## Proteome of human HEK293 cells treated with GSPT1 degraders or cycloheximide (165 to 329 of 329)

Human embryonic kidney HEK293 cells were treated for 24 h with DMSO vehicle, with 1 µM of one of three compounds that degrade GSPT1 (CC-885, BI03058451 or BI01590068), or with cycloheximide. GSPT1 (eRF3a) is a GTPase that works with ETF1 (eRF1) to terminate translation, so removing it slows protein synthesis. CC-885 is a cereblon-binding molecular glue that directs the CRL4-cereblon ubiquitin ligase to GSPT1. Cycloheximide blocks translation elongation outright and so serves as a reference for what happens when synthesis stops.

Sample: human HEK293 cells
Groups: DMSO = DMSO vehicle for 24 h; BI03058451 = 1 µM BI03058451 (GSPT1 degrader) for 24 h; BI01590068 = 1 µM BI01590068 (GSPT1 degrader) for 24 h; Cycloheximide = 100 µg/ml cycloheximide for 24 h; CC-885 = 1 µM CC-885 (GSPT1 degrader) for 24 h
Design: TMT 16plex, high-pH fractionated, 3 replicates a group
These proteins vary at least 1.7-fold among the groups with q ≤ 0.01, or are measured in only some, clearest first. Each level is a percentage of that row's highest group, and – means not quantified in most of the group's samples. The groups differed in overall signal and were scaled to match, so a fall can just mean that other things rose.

SPARC – SPARC  DMSO = 89, BI03058451 = 43, BI01590068 = 100, Cycloheximide = 42, CC-885 = 41
TIMM23/TIMM23B – Mitochondrial import inner membrane translocase subunit Tim23  DMSO = 100, BI03058451 = 56, BI01590068 = 97, Cycloheximide = 55, CC-885 = 58
KDM3A – Lysine-specific demethylase 3A  DMSO = 100, BI03058451 = 60, BI01590068 = 97, Cycloheximide = 54, CC-885 = 64
MAPKAPK2 – MAP kinase-activated protein kinase 2  DMSO = 98, BI03058451 = 55, BI01590068 = 100, Cycloheximide = 87, CC-885 = 57
USP33 – Ubiquitin carboxyl-terminal hydrolase 33  DMSO = 97, BI03058451 = 52, BI01590068 = 100, Cycloheximide = 50, CC-885 = 55
SMC1B – Structural maintenance of chromosomes protein 1B  DMSO = 16, BI03058451 = 51, BI01590068 = 20, Cycloheximide = 88, CC-885 = 100
CETN3 – Centrin-3  DMSO = 99, BI03058451 = 52, BI01590068 = 100, Cycloheximide = 53, CC-885 = 56
CLSPN – Claspin  DMSO = 100, BI03058451 = 53, BI01590068 = 95, Cycloheximide = 53, CC-885 = 55
CHURC1-FNTB – Protein farnesyltransferase subunit beta  DMSO = 100, BI03058451 = 56, BI01590068 = 98, Cycloheximide = 55, CC-885 = 55
TM2D3 – TM2 domain-containing protein 3  DMSO = 100, BI03058451 = 48, BI01590068 = 99, Cycloheximide = 44, CC-885 = 42
CCDC138 – Coiled-coil domain-containing protein 138  DMSO = 100, BI03058451 = 51, BI01590068 = 100, Cycloheximide = 65, CC-885 = 59
OBSL1 – Obscurin-like protein 1  DMSO = 99, BI03058451 = 56, BI01590068 = 100, Cycloheximide = 57, CC-885 = 61
TIPIN – TIMELESS-interacting protein  DMSO = 100, BI03058451 = 51, BI01590068 = 98, Cycloheximide = 52, CC-885 = 55
MFGE8 – Lactadherin  DMSO = 96, BI03058451 = 52, BI01590068 = 100, Cycloheximide = 50, CC-885 = 52
IVNS1ABP – Influenza virus NS1A-binding protein  DMSO = 100, BI03058451 = 47, BI01590068 = 82, Cycloheximide = 59, CC-885 = 50
KLHL9 – Kelch-like protein 9  DMSO = 100, BI03058451 = 52, BI01590068 = 99, Cycloheximide = 55, CC-885 = 59
SMIM26 – Small integral membrane protein 26  DMSO = 90, BI03058451 = 49, BI01590068 = 100, Cycloheximide = 53, CC-885 = 54
SDE2 – Splicing regulator SDE2  DMSO = 98, BI03058451 = 56, BI01590068 = 100, Cycloheximide = 61, CC-885 = 62
LRRC41 – Leucine-rich repeat-containing protein 41  DMSO = 100, BI03058451 = 47, BI01590068 = 98, Cycloheximide = 36, CC-885 = 48
MMADHC – Cobalamin trafficking protein CblD  DMSO = 100, BI03058451 = 49, BI01590068 = 97, Cycloheximide = 48, CC-885 = 51
UBE2J2 – Ubiquitin-conjugating enzyme E2 J2  DMSO = 100, BI03058451 = 51, BI01590068 = 96, Cycloheximide = 57, CC-885 = 54
CD109 – CD109 antigen  DMSO = 100, BI03058451 = 47, BI01590068 = 96, Cycloheximide = 48, CC-885 = 47
FAM111B – Serine protease FAM111B  DMSO = 100, BI03058451 = 55, BI01590068 = 99, Cycloheximide = 66, CC-885 = 54
TCEA2 – Transcription elongation factor A protein 2  DMSO = 100, BI03058451 = 53, BI01590068 = 96, Cycloheximide = 52, CC-885 = 53
MTR – Methionine synthase  DMSO = 97, BI03058451 = 57, BI01590068 = 100, Cycloheximide = 57, CC-885 = 60
BUB1 – Mitotic checkpoint serine/threonine-protein kinase BUB1  DMSO = 100, BI03058451 = 61, BI01590068 = 97, Cycloheximide = 56, CC-885 = 62
FBXO11 – F-box only protein 11  DMSO = 99, BI03058451 = 58, BI01590068 = 100, Cycloheximide = 51, CC-885 = 57
HELLS – Lymphoid-specific helicase  DMSO = 100, BI03058451 = 55, BI01590068 = 98, Cycloheximide = 50, CC-885 = 51
FBXO28 – F-box only protein 28  DMSO = 99, BI03058451 = 57, BI01590068 = 100, Cycloheximide = 54, CC-885 = 56
BACH1 – Transcription regulator protein BACH1  DMSO = 98, BI03058451 = 56, BI01590068 = 100, Cycloheximide = 56, CC-885 = 55
PROSER3 – Proline and serine-rich protein 3  DMSO = 100, BI03058451 = 52, BI01590068 = 96, Cycloheximide = 50, CC-885 = 54
RPS6KA4 – Ribosomal protein S6 kinase alpha-4  DMSO = 100, BI03058451 = 51, BI01590068 = 96, Cycloheximide = 80, CC-885 = 54
GGA2 – ADP-ribosylation factor-binding protein GGA2  DMSO = 98, BI03058451 = 49, BI01590068 = 100, Cycloheximide = 53, CC-885 = 49
SPAG5 – Sperm-associated antigen 5  DMSO = 97, BI03058451 = 62, BI01590068 = 100, Cycloheximide = 57, CC-885 = 62
NUSAP1 – Nucleolar and spindle-associated protein 1  DMSO = 100, BI03058451 = 63, BI01590068 = 99, Cycloheximide = 57, CC-885 = 65
DNA2 – DNA replication ATP-dependent helicase/nuclease DNA2  DMSO = 95, BI03058451 = 54, BI01590068 = 100, Cycloheximide = 61, CC-885 = 58
FAM83B – Protein FAM83B  DMSO = 100, BI03058451 = 53, BI01590068 = 96, Cycloheximide = 84, CC-885 = 76
KCTD5 – BTB/POZ domain-containing protein KCTD5  DMSO = 100, BI03058451 = 59, BI01590068 = 98, Cycloheximide = 58, CC-885 = 57
ISCA1 – Iron-sulfur cluster assembly 1 homolog, mitochondrial  DMSO = 100, BI03058451 = 58, BI01590068 = 100, Cycloheximide = 57, CC-885 = 59
MEX3C/MEX3B – RNA-binding E3 ubiquitin-protein ligase MEX3C  DMSO = 93, BI03058451 = 58, BI01590068 = 100, Cycloheximide = 54, CC-885 = 56
FBN2 – Fibrillin-2  DMSO = 100, BI03058451 = 47, BI01590068 = 97, Cycloheximide = 48, CC-885 = 48
SDC2 – Syndecan-2  DMSO = 97, BI03058451 = 48, BI01590068 = 100, Cycloheximide = 46, CC-885 = 50
FZD6 – Frizzled-6  DMSO = 100, BI03058451 = 51, BI01590068 = 98, Cycloheximide = 49, CC-885 = 54
RBM23 – Probable RNA-binding protein 23  DMSO = 100, BI03058451 = 55, BI01590068 = 98, Cycloheximide = 50, CC-885 = 51
CA5B – Carbonic anhydrase 5B, mitochondrial  DMSO = 41, BI03058451 = 100, BI01590068 = 35, Cycloheximide = 92, CC-885 = 97
FBXO21 – F-box only protein 21  DMSO = 95, BI03058451 = 55, BI01590068 = 100, Cycloheximide = 51, CC-885 = 53
ZNF703 – Zinc finger protein 703  DMSO = 100, BI03058451 = 35, BI01590068 = 91, Cycloheximide = 40, CC-885 = 37
SPRTN – DNA-dependent metalloprotease SPRTN  DMSO = 100, BI03058451 = 52, BI01590068 = 99, Cycloheximide = 57, CC-885 = 56
KCTD3 – BTB/POZ domain-containing protein KCTD3  DMSO = 99, BI03058451 = 44, BI01590068 = 100, Cycloheximide = 59, CC-885 = 61
YIPF3 – Protein YIPF3  DMSO = 92, BI03058451 = 67, BI01590068 = 100, Cycloheximide = 56, CC-885 = 65
AGRN – Agrin  DMSO = 98, BI03058451 = 47, BI01590068 = 100, Cycloheximide = 50, CC-885 = 51
KCT2 – Keratinocyte-associated transmembrane protein 2  DMSO = 81, BI03058451 = 54, BI01590068 = 100, Cycloheximide = 55, CC-885 = 55
IQGAP3 – Ras GTPase-activating-like protein IQGAP3  DMSO = 100, BI03058451 = 57, BI01590068 = 100, Cycloheximide = 58, CC-885 = 60
CD63 – CD63 antigen  DMSO = 93, BI03058451 = 56, BI01590068 = 100, Cycloheximide = 59, CC-885 = 57
BYSL – Bystin  DMSO = 100, BI03058451 = 82, BI01590068 = 98, Cycloheximide = 83, CC-885 = 57
PNMA2 – Paraneoplastic antigen Ma2  DMSO = 100, BI03058451 = 57, BI01590068 = 99, Cycloheximide = 57, CC-885 = 58
RNF181 – E3 ubiquitin-protein ligase RNF181  DMSO = 76, BI03058451 = 42, BI01590068 = 100, Cycloheximide = 43, CC-885 = 55
POLR2I – DNA-directed RNA polymerase II subunit RPB9  DMSO = 90, BI03058451 = 46, BI01590068 = 100, Cycloheximide = 45, CC-885 = 46
BBX – HMG box transcription factor BBX  DMSO = 100, BI03058451 = 53, BI01590068 = 98, Cycloheximide = 48, CC-885 = 51
CBX4 – E3 SUMO-protein ligase CBX4  DMSO = 100, BI03058451 = 57, BI01590068 = 100, Cycloheximide = 53, CC-885 = 59
AURKA – Aurora kinase A  DMSO = 100, BI03058451 = 47, BI01590068 = 97, Cycloheximide = 56, CC-885 = 58
FAR1 – Fatty acyl-CoA reductase 1  DMSO = 100, BI03058451 = 49, BI01590068 = 100, Cycloheximide = 52, CC-885 = 53
AURKB – Aurora kinase B  DMSO = 100, BI03058451 = 52, BI01590068 = 100, Cycloheximide = 53, CC-885 = 56
B2M – Beta-2-microglobulin  DMSO = 92, BI03058451 = 49, BI01590068 = 100, Cycloheximide = 49, CC-885 = 60
TSPAN3 – Tetraspanin-3  DMSO = 91, BI03058451 = 49, BI01590068 = 100, Cycloheximide = 52, CC-885 = 55
IREB2 – Iron-responsive element-binding protein 2  DMSO = 100, BI03058451 = 53, BI01590068 = 98, Cycloheximide = 54, CC-885 = 59
ZNF227 – Zinc finger protein 227  DMSO = 100, BI03058451 = 57, BI01590068 = 99, Cycloheximide = 54, CC-885 = 55
TTYH3 – Protein tweety homolog 3  DMSO = 86, BI03058451 = 44, BI01590068 = 100, Cycloheximide = 43, CC-885 = 46
PDK2 – [Pyruvate dehydrogenase (acetyl-transferring)] kinase isozyme 2, mitochondrial  DMSO = 95, BI03058451 = 57, BI01590068 = 100, Cycloheximide = 54, CC-885 = 56
KIF18A – Kinesin-like protein KIF18A  DMSO = 97, BI03058451 = 62, BI01590068 = 100, Cycloheximide = 56, CC-885 = 61
DCDC2 – Doublecortin domain-containing protein 2  DMSO = 99, BI03058451 = 52, BI01590068 = 100, Cycloheximide = 58, CC-885 = 56
JAK1 – Tyrosine-protein kinase JAK1  DMSO = 96, BI03058451 = 56, BI01590068 = 100, Cycloheximide = 59, CC-885 = 54
OIP5 – Protein Mis18-beta  DMSO = 100, BI03058451 = 50, BI01590068 = 96, Cycloheximide = 56, CC-885 = 58
PAM – Peptidyl-glycine alpha-amidating monooxygenase  DMSO = 92, BI03058451 = 57, BI01590068 = 100, Cycloheximide = 62, CC-885 = 59
CDT1 – DNA replication factor Cdt1  DMSO = 100, BI03058451 = 53, BI01590068 = 99, Cycloheximide = 56, CC-885 = 59
CEBPG – CCAAT/enhancer-binding protein gamma  DMSO = 99, BI03058451 = 60, BI01590068 = 100, Cycloheximide = 66, CC-885 = 55
MCM8 – DNA helicase MCM8  DMSO = 99, BI03058451 = 58, BI01590068 = 100, Cycloheximide = 59, CC-885 = 58
TSR3 – 18S rRNA aminocarboxypropyltransferase  DMSO = 99, BI03058451 = 57, BI01590068 = 100, Cycloheximide = 59, CC-885 = 61
SLC35A4 – SLC35A4 upstream open reading frame protein  DMSO = 100, BI03058451 = 51, BI01590068 = 97, Cycloheximide = 51, CC-885 = 51
USP22 – Ubiquitin carboxyl-terminal hydrolase 22  DMSO = 100, BI03058451 = 58, BI01590068 = 85, Cycloheximide = 56, CC-885 = 60
HLA-B – HLA class I histocompatibility antigen, B alpha chain  DMSO = 100, BI03058451 = 47, BI01590068 = 86, Cycloheximide = 50, CC-885 = 51
E2F3/E2F2 – Transcription factor E2F3  DMSO = 100, BI03058451 = 54, BI01590068 = 99, Cycloheximide = 61, CC-885 = 54
HIGD1A/HIGD1C – HIG1 domain family member 1A, mitochondrial  DMSO = 100, BI03058451 = 56, BI01590068 = 100, Cycloheximide = 53, CC-885 = 63
NUCB1 – Nucleobindin-1  DMSO = 96, BI03058451 = 59, BI01590068 = 100, Cycloheximide = 52, CC-885 = 57
ODF2 – Outer dense fiber protein 2  DMSO = 94, BI03058451 = 53, BI01590068 = 100, Cycloheximide = 55, CC-885 = 57
TMUB2 – Transmembrane and ubiquitin-like domain-containing protein 2  DMSO = 100, BI03058451 = 67, BI01590068 = 98, Cycloheximide = 55, CC-885 = 56
MCL1 – Induced myeloid leukemia cell differentiation protein Mcl-1  DMSO = 100, BI03058451 = 60, BI01590068 = 98, Cycloheximide = 52, CC-885 = 61
RFWD3 – E3 ubiquitin-protein ligase RFWD3  DMSO = 100, BI03058451 = 57, BI01590068 = 100, Cycloheximide = 59, CC-885 = 61
NPTX1 – Neuronal pentraxin-1  DMSO = 100, BI03058451 = 54, BI01590068 = 92, Cycloheximide = 55, CC-885 = 55
CPE – Carboxypeptidase E  DMSO = 95, BI03058451 = 56, BI01590068 = 100, Cycloheximide = 56, CC-885 = 61
AMOT – Angiomotin  DMSO = 93, BI03058451 = 56, BI01590068 = 100, Cycloheximide = 54, CC-885 = 58
RNF5 – E3 ubiquitin-protein ligase RNF5  DMSO = 96, BI03058451 = 69, BI01590068 = 100, Cycloheximide = 53, CC-885 = 67
COA3 – Cytochrome c oxidase assembly factor 3 homolog, mitochondrial  DMSO = 100, BI03058451 = 59, BI01590068 = 91, Cycloheximide = 51, CC-885 = 56
MGAT5 – Alpha-1,6-mannosylglycoprotein 6-beta-N-acetylglucosaminyltransferase A  DMSO = 92, BI03058451 = 55, BI01590068 = 100, Cycloheximide = 55, CC-885 = 56
MPZL1 – Myelin protein zero-like protein 1  DMSO = 97, BI03058451 = 55, BI01590068 = 100, Cycloheximide = 62, CC-885 = 58
BTBD2 – BTB/POZ domain-containing protein 2  DMSO = 100, BI03058451 = 59, BI01590068 = 93, Cycloheximide = 57, CC-885 = 69
TSPAN6 – Tetraspanin-6  DMSO = 98, BI03058451 = 56, BI01590068 = 100, Cycloheximide = 58, CC-885 = 58
SPINT1 – Kunitz-type protease inhibitor 1  DMSO = 100, BI03058451 = 50, BI01590068 = 100, Cycloheximide = 55, CC-885 = 49
CCDC102A – Coiled-coil domain-containing protein 102A  DMSO = 100, BI03058451 = 56, BI01590068 = 98, Cycloheximide = 65, CC-885 = 67
HOXA11 – Homeobox protein Hox-A11  DMSO = 97, BI03058451 = 42, BI01590068 = 100, Cycloheximide = 50, CC-885 = 44
SERPINE2 – Glia-derived nexin  DMSO = 100, BI03058451 = 59, BI01590068 = 100, Cycloheximide = 57, CC-885 = 57
TPX2 – Targeting protein for Xklp2  DMSO = 100, BI03058451 = 53, BI01590068 = 98, Cycloheximide = 52, CC-885 = 56
MAP1LC3B/MAP1LC3B2 – Microtubule-associated protein 1 light chain 3 beta  DMSO = 100, BI03058451 = 57, BI01590068 = 99, Cycloheximide = 56, CC-885 = 58
MIS18BP1 – Mis18-binding protein 1  DMSO = 100, BI03058451 = 53, BI01590068 = 99, Cycloheximide = 53, CC-885 = 60
TGFBR1 – TGF-beta receptor type-1  DMSO = 84, BI03058451 = 55, BI01590068 = 100, Cycloheximide = 53, CC-885 = 58
FANCE – Fanconi anemia group E protein  DMSO = 97, BI03058451 = 54, BI01590068 = 100, Cycloheximide = 54, CC-885 = 55
HBS1L – HBS1-like protein  DMSO = 94, BI03058451 = 98, BI01590068 = 94, Cycloheximide = 100, CC-885 = 58
GRPEL2 – GrpE protein homolog 2, mitochondrial  DMSO = 96, BI03058451 = 59, BI01590068 = 100, Cycloheximide = 59, CC-885 = 56
CDCA3 – Cell division cycle-associated protein 3  DMSO = 93, BI03058451 = 52, BI01590068 = 100, Cycloheximide = 59, CC-885 = 60
CDKN2A – Cyclin-dependent kinase inhibitor 2A  DMSO = 95, BI03058451 = 55, BI01590068 = 100, Cycloheximide = 57, CC-885 = 58
DHCR24 – Delta(24)-sterol reductase  DMSO = 90, BI03058451 = 51, BI01590068 = 100, Cycloheximide = 61, CC-885 = 50
ATP6V1F – V-type proton ATPase subunit F  DMSO = 69, BI03058451 = 40, BI01590068 = 100, Cycloheximide = 41, CC-885 = 59
APEX2 – DNA-(apurinic or apyrimidinic site) endonuclease 2  DMSO = 100, BI03058451 = 58, BI01590068 = 99, Cycloheximide = 56, CC-885 = 59
FGF13 – Fibroblast growth factor 13  DMSO = 100, BI03058451 = 51, BI01590068 = 94, Cycloheximide = 62, CC-885 = 50
ASF1A – Histone chaperone ASF1A  DMSO = 100, BI03058451 = 56, BI01590068 = 97, Cycloheximide = 59, CC-885 = 60
DSP – Desmoplakin  DMSO = 100, BI03058451 = 57, BI01590068 = 100, Cycloheximide = 82, CC-885 = 58
MELK – Maternal embryonic leucine zipper kinase  DMSO = 100, BI03058451 = 53, BI01590068 = 97, Cycloheximide = 58, CC-885 = 56
LTBP1 – Latent-transforming growth factor beta-binding protein 1  DMSO = 100, BI03058451 = 45, BI01590068 = 98, Cycloheximide = 48, CC-885 = 54
PIP5K1A – Phosphatidylinositol 4-phosphate 5-kinase type-1 alpha  DMSO = 99, BI03058451 = 58, BI01590068 = 100, Cycloheximide = 55, CC-885 = 57
TUT1 – Speckle targeted PIP5K1A-regulated poly(A) polymerase  DMSO = 100, BI03058451 = 78, BI01590068 = 93, Cycloheximide = 52, CC-885 = 58
PNKD – Probable thioesterase PNKD  DMSO = 74, BI03058451 = 53, BI01590068 = 100, Cycloheximide = 51, CC-885 = 58
GPC1 – Glypican-1  DMSO = 97, BI03058451 = 44, BI01590068 = 100, Cycloheximide = 59, CC-885 = 61
BTBD9 – BTB/POZ domain-containing protein 9  DMSO = 100, BI03058451 = 56, BI01590068 = 98, Cycloheximide = 58, CC-885 = 60
NPNT – Nephronectin  DMSO = 95, BI03058451 = 50, BI01590068 = 100, Cycloheximide = 44, CC-885 = 48
CRIPT – Cysteine-rich PDZ-binding protein  DMSO = 100, BI03058451 = 53, BI01590068 = 98, Cycloheximide = 59, CC-885 = 52
IRS1 – Insulin receptor substrate 1  DMSO = 100, BI03058451 = 80, BI01590068 = 96, Cycloheximide = 50, CC-885 = 64
CCDC8 – Coiled-coil domain-containing protein 8  DMSO = 96, BI03058451 = 57, BI01590068 = 100, Cycloheximide = 58, CC-885 = 61
BCL9L – B-cell CLL/lymphoma 9-like protein  DMSO = 100, BI03058451 = 52, BI01590068 = 100, Cycloheximide = 53, CC-885 = 56
TGOLN2 – Trans-Golgi network integral membrane protein 2  DMSO = 100, BI03058451 = 58, BI01590068 = 98, Cycloheximide = 68, CC-885 = 57
EFHD1 – EF-hand domain-containing protein D1  DMSO = 100, BI03058451 = 53, BI01590068 = 93, Cycloheximide = 54, CC-885 = 61
ANTXR1 – Anthrax toxin receptor 1  DMSO = 91, BI03058451 = 51, BI01590068 = 100, Cycloheximide = 47, CC-885 = 54
JPT1 – Jupiter microtubule associated homolog 1  DMSO = 85, BI03058451 = 55, BI01590068 = 100, Cycloheximide = 69, CC-885 = 60
NUCKS1 – Nuclear ubiquitous casein and cyclin-dependent kinase substrate 1  DMSO = 100, BI03058451 = 52, BI01590068 = 83, Cycloheximide = 50, CC-885 = 52
MIS18A – Protein Mis18-alpha  DMSO = 100, BI03058451 = 60, BI01590068 = 87, Cycloheximide = 61, CC-885 = 54
GATA6 – Transcription factor GATA-6  DMSO = 100, BI03058451 = 58, BI01590068 = 95, Cycloheximide = 64, CC-885 = 64
FZD7 – Frizzled-7  DMSO = 100, BI03058451 = 56, BI01590068 = 98, Cycloheximide = 60, CC-885 = 56
C18orf32 – UPF0729 protein C18orf32  DMSO = 88, BI03058451 = 56, BI01590068 = 100, Cycloheximide = 61, CC-885 = 65
COL5A1 – Collagen alpha-1(V) chain  DMSO = 100, BI03058451 = 50, BI01590068 = 97, Cycloheximide = 48, CC-885 = 48
NRGN – Neurogranin  DMSO = 89, BI03058451 = 47, BI01590068 = 100, Cycloheximide = 49, CC-885 = 57
SPTB – Spectrin beta chain, erythrocytic  DMSO = 100, BI03058451 = 56, BI01590068 = 99, Cycloheximide = 92, CC-885 = 57
M0R2C6 – serine--tRNA ligase  DMSO = 100, BI03058451 = 58, BI01590068 = 92, Cycloheximide = 60, CC-885 = 56
TJAP1 – Tight junction-associated protein 1  DMSO = 100, BI03058451 = 56, BI01590068 = 97, Cycloheximide = 54, CC-885 = 61
GOLGA6A/GOLGA6D/GOLGA6B/… – Golgin subfamily A member 6A  DMSO = 39, BI03058451 = 61, BI01590068 = 42, Cycloheximide = 93, CC-885 = 100
CLN3 – Battenin  DMSO = 97, BI03058451 = 57, BI01590068 = 100, Cycloheximide = 66, CC-885 = 68
GPC3 – Glypican-3  DMSO = 100, BI03058451 = 48, BI01590068 = 98, Cycloheximide = 52, CC-885 = 52
PRSS23 – Serine protease 23  DMSO = 93, BI03058451 = 44, BI01590068 = 100, Cycloheximide = 44, CC-885 = 50
P4HA2 – Prolyl 4-hydroxylase subunit alpha-2  DMSO = 100, BI03058451 = 57, BI01590068 = 71, Cycloheximide = 56, CC-885 = 59
TIMM13 – Mitochondrial import inner membrane translocase subunit Tim13  DMSO = 100, BI03058451 = 56, BI01590068 = 98, Cycloheximide = 56, CC-885 = 59
TLE5 – TLE family member 5  DMSO = 69, BI03058451 = 52, BI01590068 = 100, Cycloheximide = 48, CC-885 = 57
SYNM – Synemin  DMSO = 89, BI03058451 = 51, BI01590068 = 100, Cycloheximide = 62, CC-885 = 78
ZNF503 – Zinc finger protein 503  DMSO = 97, BI03058451 = 47, BI01590068 = 100, Cycloheximide = 48, CC-885 = 48
CAVIN1 – Caveolae-associated protein 1  DMSO = 100, BI03058451 = 49, BI01590068 = 95, Cycloheximide = 43, CC-885 = 46
SKP1 – S-phase kinase-associated protein 1  DMSO = 74, BI03058451 = 52, BI01590068 = 100, Cycloheximide = 52, CC-885 = 74
ITM2C – Integral membrane protein 2C  DMSO = 98, BI03058451 = 57, BI01590068 = 100, Cycloheximide = 80, CC-885 = 75
MAGED2 – Melanoma-associated antigen D2  DMSO = 92, BI03058451 = 62, BI01590068 = 100, Cycloheximide = 57, CC-885 = 59
PRNP – Major prion protein  DMSO = 94, BI03058451 = 56, BI01590068 = 100, Cycloheximide = 61, CC-885 = 55
HTRA1 – Serine protease HTRA1  DMSO = 87, BI03058451 = 56, BI01590068 = 100, Cycloheximide = 56, CC-885 = 59
TFAP4 – Transcription factor AP-4  DMSO = 100, BI03058451 = 56, BI01590068 = 99, Cycloheximide = 55, CC-885 = 67
LIPA – Lysosomal acid lipase/cholesteryl ester hydrolase  DMSO = 100, BI03058451 = 63, BI01590068 = 99, Cycloheximide = 51, CC-885 = 59
COL14A1 – Collagen alpha-1(XIV) chain  DMSO = 85, BI03058451 = 56, BI01590068 = 100, Cycloheximide = 56, CC-885 = 59
TOMM5 – Mitochondrial import receptor subunit TOM5 homolog  DMSO = 79, BI03058451 = 54, BI01590068 = 100, Cycloheximide = 56, CC-885 = 64
CD99 – CD99 antigen  DMSO = 73, BI03058451 = 53, BI01590068 = 100, Cycloheximide = 67, CC-885 = 61
KDELR1/KDELR2 – ER lumen protein-retaining receptor 1  DMSO = 58, BI03058451 = 100, BI01590068 = 54, Cycloheximide = 87, CC-885 = 78
SPC24 – Kinetochore protein Spc24  DMSO = 70, BI03058451 = 57, BI01590068 = 100, Cycloheximide = 62, CC-885 = 71
AMBRA1 – Activating molecule in BECN1-regulated autophagy protein 1  DMSO = 55, BI03058451 = 100, BI01590068 = 82, Cycloheximide = 89, CC-885 = 86